== Mouse primary hepatocytes after Lrrc58 knockdown with two siRNAs, compared with scramble control ==

Hepatocytes were isolated from adult male C57BL/6 mouse livers by perfusion, cultured briefly and transfected with either a scrambled siRNA or one of two independent siRNAs against Lrrc58. LRRC58 is a leucine-rich repeat protein that acts as a substrate adaptor for a cullin-5 RING E3 ubiquitin ligase. Its proposed substrate is cysteine dioxygenase (CDO1), the enzyme that commits cysteine to the hypotaurine–taurine pathway. Comparing two different siRNAs helps separate effects of losing Lrrc58 from off-target effects of a single sequence.

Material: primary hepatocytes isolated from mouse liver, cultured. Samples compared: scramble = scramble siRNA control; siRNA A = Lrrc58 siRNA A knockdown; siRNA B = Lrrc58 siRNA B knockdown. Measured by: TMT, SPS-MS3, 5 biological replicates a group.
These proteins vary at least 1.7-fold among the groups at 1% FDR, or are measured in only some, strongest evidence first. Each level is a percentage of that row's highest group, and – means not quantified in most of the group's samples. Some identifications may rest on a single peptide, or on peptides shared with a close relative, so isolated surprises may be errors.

gene,protein name,scramble,siRNA A,siRNA B
Cdo1,Cysteine dioxygenase type 1,14,100,94
Csl,Citrate synthase,100,23,14
Rap1gap2,Rap1 GTPase-activating protein 2,17,100,35
Prap1,Proline-rich acidic protein 1,26,100,56
Mnt,Max-binding protein MNT,27,100,67
Top3a,DNA topoisomerase 3-alpha,27,100,57
Slc44a3,Choline transporter-like protein 3,35,100,60
Sh3pxd2b,SH3 and PX domain-containing protein 2B,79,41,100
Eda2r,Tumor necrosis factor receptor superfamily member 27,31,100,57
Phlpp2,PH domain leucine-rich repeat-containing protein phosphatase 2,25,100,66
Sgsm3,Small G protein signaling modulator 3,30,100,59
Fmo2,Dimethylaniline monooxygenase [N-oxide-forming] 2,100,43,31
Chek2,Serine/threonine-protein kinase Chk2,100,56,31
Polr3f,DNA-directed RNA polymerase III subunit RPC6,44,100,41
Rps29,Small ribosomal subunit protein uS14,100,83,44
Zmynd11,Zinc finger MYND domain-containing protein 11,38,100,78
Slc7a11,Cystine/glutamate transporter,100,71,50
Kcnn2,Small conductance calcium-activated potassium channel protein 2,41,100,73
Znf706,Zinc finger protein 706,100,73,50
Dph6,Diphthine--ammonia ligase,60,100,55
Map1b,Microtubule-associated protein 1B,100,55,39
Crym,Ketimine reductase mu-crystallin,52,100,69
Raly,RNA-binding protein Raly,89,43,100
Phc3,Polyhomeotic-like protein 3,46,100,67
Igfbp4,Insulin-like growth factor-binding protein 4,100,64,55
Custos,Protein CUSTOS,46,100,82
Coch,Cochlin,46,99,100
Nek8,Serine/threonine-protein kinase Nek8,43,100,61
Lrrc40,Leucine-rich repeat-containing protein 40,100,61,53
Mdm2,E3 ubiquitin-protein ligase Mdm2,50,100,67
Nr1h4,Bile acid receptor,100,53,55
Phlda3,Pleckstrin homology-like domain family A member 3,45,100,71
Kat6a,Histone acetyltransferase KAT6A,51,100,65
H1-0,Histone H1.0,55,100,80
Atrx,Transcriptional regulator ATRX,93,51,100
Hspb6,Heat shock protein beta-6,65,56,100
Atp6v1e1,V-type proton ATPase subunit E 1,51,100,65
Plaur,Urokinase plasminogen activator surface receptor,100,88,53
Kat2b,Histone acetyltransferase KAT2B,51,100,68
Mblac1,Metallo-beta-lactamase domain-containing protein 1,52,100,81
Pfkl,"ATP-dependent 6-phosphofructokinase, liver type",95,52,100
Ogfr,Opioid growth factor receptor,95,58,100
Gm20547,Predicted gene 20547,91,100,55
Igha,Immunoglobulin heavy constant alpha,100,60,57
Lpin3,Phosphatidate phosphatase LPIN3,57,100,74

Cysteine dioxygenase shows a large, consistent change: it is several-fold higher with both siRNAs than with the scramble control, as expected if LRRC58 normally targets it for degradation. The cystine/glutamate antiporter Slc7a11 and citrate synthase-like protein are lower with both siRNAs. Several p53-responsive proteins such as Mdm2 and Eda2r rise more with siRNA A than with siRNA B, so changes seen with only one siRNA may reflect sequence-specific off-target or stress effects. The replicates are separately plated cultures of primary cells, probably from fewer mice than replicates, so they capture culture-to-culture rather than animal-to-animal variation.